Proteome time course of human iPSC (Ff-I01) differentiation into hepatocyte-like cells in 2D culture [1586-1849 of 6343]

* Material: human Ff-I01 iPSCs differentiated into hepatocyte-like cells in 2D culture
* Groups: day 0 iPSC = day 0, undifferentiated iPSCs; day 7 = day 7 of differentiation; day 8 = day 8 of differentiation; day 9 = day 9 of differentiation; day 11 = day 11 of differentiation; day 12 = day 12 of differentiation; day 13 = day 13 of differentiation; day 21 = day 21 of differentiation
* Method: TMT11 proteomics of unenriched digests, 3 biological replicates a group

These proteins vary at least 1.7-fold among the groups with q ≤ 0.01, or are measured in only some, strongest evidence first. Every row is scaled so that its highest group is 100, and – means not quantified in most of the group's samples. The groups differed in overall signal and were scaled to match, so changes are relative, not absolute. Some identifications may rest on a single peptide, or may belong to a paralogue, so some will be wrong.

gene,protein,day 0 iPSC,day 7,day 8,day 9,day 11,day 12,day 13,day 21
BBLN,Bublin coiled-coil protein,100,30,41,52,28,20,17,12
INPP5B,"Type II inositol 1,4,5-trisphosphate 5-phosphatase",100,24,24,28,24,24,22,14
HSP90AB2P,Putative heat shock protein HSP 90-beta 2,100,41,43,42,36,30,25,20
RPS6KA3,Ribosomal protein S6 kinase alpha-3,25,16,16,16,20,32,36,100
IFT22,Intraflagellar transport protein 22 homolog,100,56,61,70,50,38,35,16
STEEP1,STING ER exit protein,92,100,85,76,61,53,48,25
SSR4,Translocon-associated protein subunit delta,15,51,57,37,42,47,60,100
FKBP10,Peptidyl-prolyl cis-trans isomerase FKBP10,26,20,24,27,51,67,100,58
ZHX2,Zinc fingers and homeoboxes protein 2,100,92,79,65,55,44,53,25
F11R,Junctional adhesion molecule A,18,57,57,52,53,84,96,100
CKS2,Cyclin-dependent kinases regulatory subunit 2,100,35,41,52,27,14,15,14
LSM14B,Protein LSM14 homolog B,100,62,54,46,41,26,24,15
ADSL,Adenylosuccinate lyase,100,21,18,20,20,19,17,17
UTS2,Urotensin-2,17,35,30,25,37,44,59,100
PARN,Poly(A)-specific ribonuclease PARN,100,96,79,74,59,54,50,27
MGAT4B,"Alpha-1,3-mannosyl-glycoprotein 4-beta-N-acetylglucosaminyltransferase B",15,41,41,29,37,49,57,100
CBWD2,COBW domain-containing protein 1,100,44,39,40,38,36,30,20
NDST1,Bifunctional heparan sulfate N-deacetylase/N-sulfotransferase 1,14,32,33,31,32,38,44,100
PFDN4,Prefoldin subunit 4,100,43,44,43,35,31,23,15
RAB1A,Ras-related protein Rab-1A,19,41,45,35,45,61,70,100
INPP4A,"Type I inositol 3,4-bisphosphate 4-phosphatase",57,100,99,76,51,49,34,21
RAB5IF,GEL complex subunit OPTI,18,46,45,38,34,45,43,100
TMEM97,Sigma intracellular receptor 2,16,65,43,41,42,40,42,100
GPC1,Glypican-1,16,100,70,71,46,46,41,22
PRPSAP1,Phosphoribosyl pyrophosphate synthase-associated protein 1,100,36,35,35,27,24,22,22
CLCC1,Chloride channel CLIC-like protein 1,20,43,46,39,46,66,73,100
ATP5F1EP2,"ATP synthase subunit epsilon-like protein, mitochondrial",31,100,93,77,65,77,76,16
FNDC3A,Fibronectin type-III domain-containing protein 3A,15,26,30,25,30,40,48,100
PROSER2,Proline and serine-rich protein 2,16,22,18,20,32,44,47,100
DNMBP,Dynamin-binding protein,14,41,67,100,84,80,75,28
HADHB,"Trifunctional enzyme subunit beta, mitochondrial",22,30,33,27,27,36,39,100
GPC6,Glypican-6,16,78,76,70,73,100,84,30
HDLBP,Vigilin,23,23,25,33,41,47,61,100
TSPAN6,Tetraspanin-6,24,18,19,31,44,50,68,100
SMARCAD1,SWI/SNF-related matrix-associated actin-dependent regulator of chromatin subfamily A containing DEAD/H box 1,100,74,75,74,50,34,30,20
GCH1,GTP cyclohydrolase 1,18,43,43,41,29,28,36,100
ARL4D,ADP-ribosylation factor-like protein 4D,19,88,100,76,50,35,31,30
TUBB4A,Tubulin beta-4A chain,22,12,16,13,38,38,39,100
SLC7A1,High affinity cationic amino acid transporter 1,100,15,18,12,8,8,7,10
GOLT1B,Vesicle transport protein GOT1B,15,38,47,39,41,49,60,100
SLC25A15,Mitochondrial ornithine transporter 1,23,29,31,34,46,54,68,100
TXLNG,Gamma-taxilin,100,34,31,34,33,27,28,27
FAR1,Fatty acyl-CoA reductase 1,17,25,22,19,26,41,49,100
SLC25A5,ADP/ATP translocase 2,20,22,26,22,44,66,80,100
ZFYVE27,Protrudin,19,76,72,73,77,95,100,77
DNAJB6,DnaJ homolog subfamily B member 6,100,97,85,64,43,27,23,30
HAUS3,HAUS augmin-like complex subunit 3,100,71,69,67,60,43,35,23
NR6A1,Nuclear receptor subfamily 6 group A member 1,78,100,91,82,79,60,45,20
NOB1,RNA-binding protein NOB1,100,73,64,60,47,37,30,22
KCNK1,Potassium channel subfamily K member 1,18,57,65,69,88,99,100,37
LMAN1,Protein ERGIC-53,16,35,39,30,39,40,42,100
CTPS1,CTP synthase 1,100,29,31,33,27,25,19,18
SLC6A8,Sodium- and chloride-dependent creatine transporter 1,82,81,71,79,88,100,90,15
STXBP6,Syntaxin-binding protein 6,43,22,20,23,47,89,100,66
MAPK1,Mitogen-activated protein kinase 1,38,18,18,23,26,37,42,100
MYO6,Unconventional myosin-VI,25,34,45,48,62,78,74,100
SNUPN,Snurportin-1,100,30,26,26,21,21,22,13
CDCA8,Borealin,100,50,49,51,30,20,19,22
SRPRB,Signal recognition particle receptor subunit beta,17,46,47,40,50,67,69,100
CSF1,Macrophage colony-stimulating factor 1,15,25,21,24,42,52,62,100
NUCB1,Nucleobindin-1,19,35,41,35,47,54,71,100
PCBP4,Poly(rC)-binding protein 4,21,100,62,44,36,24,27,20
ZNF24,Zinc finger protein 24,47,100,70,56,47,40,29,25
TARS1,"Threonine--tRNA ligase 1, cytoplasmic",100,25,22,25,20,19,17,22
STOML1,Stomatin-like protein 1,15,46,46,30,37,47,62,100
YIPF6,Protein YIPF6,21,36,37,31,37,47,58,100
ADPGK,ADP-dependent glucokinase,20,79,85,67,63,65,74,100
DPY19L1,Protein C-mannosyl-transferase DPY19L1,20,79,99,83,85,100,87,54
METTL16,RNA N(6)-adenosine-methyltransferase METTL16,100,74,73,60,57,46,40,25
METTL1,tRNA (guanine-N(7)-)-methyltransferase,100,46,40,35,29,23,22,17
TWF1,Twinfilin-1,44,26,30,28,34,44,53,100
TTC9,Tetratricopeptide repeat protein 9A,100,27,27,30,20,18,17,17
ARFGAP3,ADP-ribosylation factor GTPase-activating protein 3,23,23,25,20,28,35,39,100
GPI,Glucose-6-phosphate isomerase,100,18,17,17,15,16,14,20
PLEKHO2,Pleckstrin homology domain-containing family O member 2,89,100,95,67,50,39,38,26
TMEM147,Transmembrane protein 147,22,60,53,53,65,71,65,100
LRIG3,Leucine-rich repeats and immunoglobulin-like domains protein 3,13,100,64,39,21,23,25,16
TUBB2B,Tubulin beta-2B chain,79,87,100,77,49,38,32,22
GALNT12,Polypeptide N-acetylgalactosaminyltransferase 12,16,20,34,31,59,84,100,30
KIAA0368,Proteasome-associated protein ECM29 homolog,100,30,27,23,23,27,23,36
CPNE2,Copine-2,100,50,43,44,21,15,16,39
DDX5,Probable ATP-dependent RNA helicase DDX5,60,100,86,75,50,40,31,21
GTF3C6,General transcription factor 3C polypeptide 6,100,86,82,77,71,54,48,26
PRADC1,Protease-associated domain-containing protein 1,13,49,49,52,60,84,100,44
NAB2,NGFI-A-binding protein 2,100,31,33,29,40,40,39,20
CLVS2,Clavesin-2,21,78,100,76,41,22,22,18
CECR2,Chromatin remodeling regulator CECR2,75,100,79,63,45,36,31,23
PEX13,Peroxisomal membrane protein PEX13,22,38,36,30,50,81,92,100
ALG11,"GDP-Man:Man(3)GlcNAc(2)-PP-Dol alpha-1,2-mannosyltransferase",15,44,43,37,41,55,58,100
ARL1,ADP-ribosylation factor-like protein 1,27,26,29,32,34,45,51,100
LPIN1,Phosphatidate phosphatase LPIN1,15,62,68,74,48,56,60,100
BOD1,Biorientation of chromosomes in cell division protein 1,100,32,35,34,36,35,36,21
DOLPP1,Dolichyldiphosphatase 1,14,45,45,40,45,53,55,100
EHBP1L1,EH domain-binding protein 1-like protein 1,14,30,43,39,27,34,47,100
RAB4A,Ras-related protein Rab-4A,49,29,38,47,70,97,100,99
SCML2,Sex comb on midleg-like protein 2,73,92,96,100,82,64,50,26
ATP6V0D2,V-type proton ATPase subunit d 2,16,34,38,34,45,53,75,100
GRAMD4,GRAM domain-containing protein 4,19,38,42,42,72,92,100,91
DCTPP1,dCTP pyrophosphatase 1,100,31,29,32,33,27,26,14
DGLUCY,"D-glutamate cyclase, mitochondrial",32,22,28,28,51,64,83,100
TP53I11,Tumor protein p53-inducible protein 11,35,100,72,63,69,49,32,19
FRMD8,FERM domain-containing protein 8,20,32,35,40,47,71,100,53
BBX,HMG box transcription factor BBX,53,100,78,65,54,41,34,24
GEMIN2,Gem-associated protein 2,100,69,75,65,59,45,38,24
ARHGAP35,Rho GTPase-activating protein 35,77,23,27,35,56,71,67,100
GPX8,Probable glutathione peroxidase 8,16,36,36,29,51,81,100,73
TMED4,Transmembrane emp24 domain-containing protein 4,18,33,40,40,58,59,68,100
TACC2,Transforming acidic coiled-coil-containing protein 2,24,17,23,29,29,26,24,100
CD46,Membrane cofactor protein,16,26,28,32,43,74,100,45
C1RL,Complement C1r subcomponent-like protein,23,15,17,17,19,20,22,100
BCCIP,BRCA2 and CDKN1A-interacting protein,100,58,50,48,40,31,26,18
GSDMD,Gasdermin-D,93,23,22,21,20,19,22,100
GPATCH11,G patch domain-containing protein 11,12,86,100,88,33,27,21,15
HTRA2,"Serine protease HTRA2, mitochondrial",17,38,44,37,43,47,49,100
SSB,Lupus La protein,100,67,64,63,52,40,35,19
ABHD10,"Palmitoyl-protein thioesterase ABHD10, mitochondrial",21,28,33,29,36,48,59,100
BRD4,Bromodomain-containing protein 4,62,100,90,93,68,58,50,23
CD151,CD151 antigen,14,56,55,55,64,62,70,100
REXO2,"Oligoribonuclease, mitochondrial",100,28,21,26,30,27,26,49
SDHB,"Succinate dehydrogenase [ubiquinone] iron-sulfur subunit, mitochondrial",22,20,24,23,28,34,51,100
TMCO1,Calcium load-activated calcium channel,16,85,88,63,52,68,61,100
KDM1A,Lysine-specific histone demethylase 1A,94,100,85,80,73,59,59,27
CSE1L,Exportin-2,100,28,26,33,28,24,19,17
CRYM,Ketimine reductase mu-crystallin,100,15,25,32,76,89,97,79
FUT8,"Alpha-(1,6)-fucosyltransferase",21,65,82,77,76,85,100,65
STK33,Serine/threonine-protein kinase 33,100,32,36,43,30,23,23,12
BCL2L1,Bcl-2-like protein 1,22,94,100,92,68,57,60,57
WDFY2,WD repeat and FYVE domain-containing protein 2,57,27,33,39,45,45,48,100
AMD1,S-adenosylmethionine decarboxylase proenzyme,40,34,18,16,20,21,24,100
SMC3,Structural maintenance of chromosomes protein 3,96,100,89,87,75,61,57,29
ARG2,"Arginase-2, mitochondrial",100,89,49,40,16,11,10,55
SNX30,Sorting nexin-30,34,26,29,39,57,65,84,100
SLC26A11,Sodium-independent sulfate anion transporter,15,52,43,30,34,46,49,100
CBR1,Carbonyl reductase [NADPH] 1,93,100,97,63,32,29,21,53
IGFBP2,Insulin-like growth factor-binding protein 2,100,67,54,50,79,77,65,11
AHNAK2,Protein AHNAK2,18,16,15,16,61,66,100,25
RMDN2,Regulator of microtubule dynamics protein 2,19,19,19,18,21,24,27,100
VMP1,Vacuole membrane protein 1,21,35,30,40,53,60,58,100
GXYLT1,Glucoside xylosyltransferase 1,20,90,87,78,79,94,93,100
MCF2L2,Probable guanine nucleotide exchange factor MCF2L2,17,100,83,66,48,40,36,24
POGZ,Pogo transposable element with ZNF domain,70,100,100,96,91,89,66,22
MAP1B,Microtubule-associated protein 1B,100,74,71,66,44,30,22,19
DNAL1,"Dynein light chain 1, axonemal",100,54,44,42,40,35,32,21
GREM2,Gremlin-2,13,100,76,83,71,58,56,26
JAGN1,Protein jagunal homolog 1,22,64,57,56,59,64,58,100
CA14,Carbonic anhydrase 14,100,22,30,40,31,25,24,14
GNA11,Guanine nucleotide-binding protein subunit alpha-11,21,45,44,48,52,73,96,100
RHBDF2,Inactive rhomboid protein 2,19,28,28,27,53,74,100,50
TATDN1,Deoxyribonuclease TATDN1,100,28,23,27,22,24,22,21
SMARCD1,SWI/SNF-related matrix-associated actin-dependent regulator of chromatin subfamily D member 1,89,100,95,87,84,71,59,24
FUOM,Fucose mutarotase,14,11,12,8,15,12,13,100
HIC2,Hypermethylated in cancer 2 protein,25,65,58,57,100,84,78,29
RYBP,RING1 and YY1-binding protein,83,100,87,62,60,52,45,24
MME,Neprilysin,100,94,77,60,30,17,17,18
RANBP1,Ran-specific GTPase-activating protein,100,35,34,33,32,33,28,19
CTNNB1,Catenin beta-1,20,40,44,41,45,65,83,100
NOTCH3,Neurogenic locus notch homolog protein 3,29,95,100,80,49,29,27,24
SNX1,Sorting nexin-1,68,24,28,38,53,56,63,100
HP1BP3,Heterochromatin protein 1-binding protein 3,14,27,39,56,74,100,85,94
ARID4B,AT-rich interactive domain-containing protein 4B,80,100,67,66,52,39,31,24
HMGB3,High mobility group protein B3,100,69,73,70,79,54,40,15
HIP1,Huntingtin-interacting protein 1,100,61,46,42,35,34,34,19
RNF213,E3 ubiquitin-protein ligase RNF213,39,21,22,27,38,39,43,100
RIC8B,Synembryn-B,100,33,34,29,22,23,17,17
MMS22L,Protein MMS22-like,100,54,52,53,38,25,24,16
GUK1,Guanylate kinase,24,46,45,48,60,79,100,85
RIF1,Telomere-associated protein RIF1,100,62,53,49,46,31,26,21
ALCAM,CD166 antigen,17,21,35,34,49,78,100,49
H1-5,Histone H1.5,22,79,100,71,73,72,31,12
MOSPD1,Motile sperm domain-containing protein 1,13,35,31,20,31,54,67,100
ALDH1B1,"Aldehyde dehydrogenase X, mitochondrial",100,94,89,67,50,36,38,23
ABHD14B,Alpha/beta hydrolase domain-containing protein 14B,25,11,10,12,13,15,16,100
SNTB2,Beta-2-syntrophin,20,22,22,20,19,22,26,100
TYMP,Thymidine phosphorylase,12,18,20,15,12,15,21,100
DIMT1,Dimethyladenosine transferase,100,73,72,65,61,55,45,23
PRKCD,Protein kinase C delta type,21,19,19,19,32,44,44,100
ENPP2,Ectonucleotide pyrophosphatase/phosphodiesterase family member 2,13,33,41,62,69,77,100,31
SLC2A8,"Solute carrier family 2, facilitated glucose transporter member 8",20,65,63,77,81,82,100,78
FHL3,Four and a half LIM domains protein 3,100,68,60,54,30,23,22,38
RAD54B,DNA repair and recombination protein RAD54B,100,33,32,37,26,17,16,28
ZDHHC9,Palmitoyltransferase,12,22,22,30,44,72,100,47
TTC27,Tetratricopeptide repeat protein 27,100,34,35,31,27,28,28,24
ERO1B,ERO1-like protein beta,21,35,30,22,23,26,26,100
ACOT8,Acyl-coenzyme A thioesterase 8,20,59,38,25,24,35,41,100
YTHDF2,YTH domain-containing family protein 2,100,36,31,44,34,23,24,18
TPRG1L,Tumor protein p63-regulated gene 1-like protein,33,23,30,40,53,60,77,100
DHX57,Putative ATP-dependent RNA helicase DHX57,100,61,67,73,73,63,53,22
HERPUD2,Homocysteine-responsive endoplasmic reticulum-resident ubiquitin-like domain member 2 protein,21,48,54,52,59,76,76,100
CD81,Tetraspanin,21,58,51,47,47,85,100,26
CLU,Clusterin,23,17,29,50,58,66,100,89
XPO4,Exportin-4,100,31,30,39,33,32,27,23
ATXN3,Ataxin-3,100,39,35,31,24,21,21,13
ZNF771,Zinc finger protein 771,60,81,100,83,76,61,46,20
MIS18A,Protein Mis18-alpha,100,43,34,33,16,9,7,8
TOE1,Target of EGR1 protein 1,56,100,84,74,81,64,71,23
OSBPL6,Oxysterol-binding protein-related protein 6,22,32,32,29,28,40,50,100
YARS1,"Tyrosine--tRNA ligase, cytoplasmic",100,49,48,38,25,23,20,22
DAP,Death-associated protein 1,9,39,25,30,30,41,52,100
NECTIN2,Nectin-2,20,60,55,49,59,88,100,50
DHPS,Deoxyhypusine synthase,100,39,31,26,22,17,18,27
ANK2,Ankyrin-2,100,46,37,38,30,26,26,22
TMED7,Transmembrane emp24 domain-containing protein 7,22,32,29,30,36,40,49,100
ZNF445,Zinc finger protein 445,21,57,60,80,100,93,78,34
LAMA5,Laminin subunit alpha-5,14,36,38,37,60,69,100,82
ACY1,Aminoacylase-1,81,15,23,23,41,55,72,100
ASRGL1,Isoaspartyl peptidase/L-asparaginase,13,15,16,22,27,27,28,100
TMEM14C,Transmembrane protein 14C,16,41,43,45,34,34,34,100
DYSF,Dysferlin,100,21,23,29,42,62,93,82
PITRM1,"Presequence protease, mitochondrial",21,31,32,28,32,41,54,100
PRKCSH,Glucosidase 2 subunit beta,23,34,36,36,55,62,74,100
TPCN1,Two pore calcium channel protein 1,51,22,25,35,62,86,100,52
ABCD1,ATP-binding cassette sub-family D member 1,15,61,56,36,33,44,58,100
GRWD1,Glutamate-rich WD repeat-containing protein 1,100,96,84,78,59,49,47,29
RASA4B,Ras GTPase-activating protein 4,25,17,20,30,49,88,85,100
MATN2,Matrilin-2,25,15,17,20,58,89,100,25
TMED10,Transmembrane emp24 domain-containing protein 10,17,55,61,46,42,42,49,100
NECTIN1,Nectin-1,100,51,47,65,76,74,72,20
ADARB1,Double-stranded RNA-specific editase 1,10,15,18,25,54,84,100,79
FKBP14,Peptidyl-prolyl cis-trans isomerase FKBP14,22,54,47,40,48,66,100,86
RNF220,E3 ubiquitin-protein ligase RNF220,100,58,46,54,50,43,36,17
NOTCH2,Neurogenic locus notch homolog protein 2,25,100,90,83,93,89,76,27
L3MBTL3,Lethal(3)malignant brain tumor-like protein 3,65,100,96,95,67,51,37,20
PALM,Paralemmin-1,17,93,99,100,89,73,74,50
REEP3,Receptor expression-enhancing protein 3,18,38,48,35,39,53,62,100
CHPF2,Chondroitin sulfate glucuronyltransferase,23,35,50,46,81,98,100,44
TERF1,Telomeric repeat-binding factor 1,100,39,39,43,36,31,27,18
PATZ1,"POZ-, AT hook-, and zinc finger-containing protein 1",53,100,75,79,70,47,39,23
TDRD7,Tudor domain-containing protein 7,17,100,95,80,68,93,86,92
RNASEL,2-5A-dependent ribonuclease,16,22,31,38,34,38,33,100
SMYD5,Protein-lysine N-trimethyltransferase SMYD5,100,19,16,20,22,20,18,17
GULP1,PTB domain-containing engulfment adapter protein 1,48,23,29,46,91,99,100,30
DPH5,Diphthine methyl ester synthase,100,36,35,31,33,33,31,24
RAD51,DNA repair protein RAD51 homolog 1,100,45,39,40,24,17,22,20
CENPU,Centromere protein U,100,61,69,55,42,31,23,12
RBM4,RNA-binding protein 4,68,100,82,89,68,53,55,27
MPDU1,Mannose-P-dolichol utilization defect 1 protein,17,52,45,45,58,67,66,100
BEND3,BEN domain-containing protein 3,76,100,71,65,52,38,32,20
HSP90AB1,Heat shock protein HSP 90-beta,100,33,30,32,28,26,21,19
SLC25A3,Solute carrier family 25 member 3,16,33,39,32,44,44,55,100
HSPA14,Heat shock 70 kDa protein 14,100,68,69,76,57,54,45,26
CNNM2,Metal transporter CNNM2,39,42,49,65,99,100,94,22
SET,Protein SET,100,63,62,54,43,27,28,18
PSMG1,Proteasome assembly chaperone 1,100,30,28,30,29,29,22,28
POLR1H,DNA-directed RNA polymerase I subunit RPA12,86,100,81,71,73,61,63,17
GCNT1,"Beta-1,3-galactosyl-O-glycosyl-glycoprotein beta-1,6-N-acetylglucosaminyltransferase",15,39,28,17,20,31,40,100
GNG10,Guanine nucleotide-binding protein G(I)/G(S)/G(O) subunit gamma-10,22,74,100,92,77,80,73,28
PLOD2,"Procollagen-lysine,2-oxoglutarate 5-dioxygenase 2",17,90,100,60,67,54,61,86
CYP20A1,Cytochrome P450 20A1,19,43,45,41,39,48,48,100
RBM24,RNA-binding protein 38,100,90,75,71,38,34,32,18
TMTC3,Protein O-mannosyl-transferase TMTC3,21,82,100,78,78,89,73,70
PVR,Poliovirus receptor,14,25,31,35,50,48,53,100
FAF1,FAS-associated factor 1,100,58,51,59,50,43,32,19
REEP5,Receptor expression-enhancing protein 5,15,46,46,35,40,46,47,100
TMEM43,Transmembrane protein 43,19,100,83,68,62,59,56,68
UGGT2,UDP-glucose:glycoprotein glucosyltransferase 2,24,26,27,29,49,61,82,100
LRP4,Low-density lipoprotein receptor-related protein 4,19,16,15,18,40,71,100,30
TFCP2,Alpha-globin transcription factor CP2,100,67,67,67,53,49,43,25
DCBLD1,"Discoidin, CUB and LCCL domain-containing protein 1",11,35,51,49,54,84,100,89
RACGAP1,Rac GTPase-activating protein 1,35,100,75,93,41,37,23,15
MARVELD2,MARVEL domain-containing protein 2,15,42,51,43,61,69,86,100
LSS,Lanosterol synthase,19,27,31,34,35,56,78,100
MYO1D,Unconventional myosin-Id,23,33,39,41,49,66,74,100
SUMF1,Formylglycine-generating enzyme,21,37,37,35,51,56,71,100
ABHD16A,Abhydrolase domain-containing protein 16A,19,89,100,78,71,87,84,69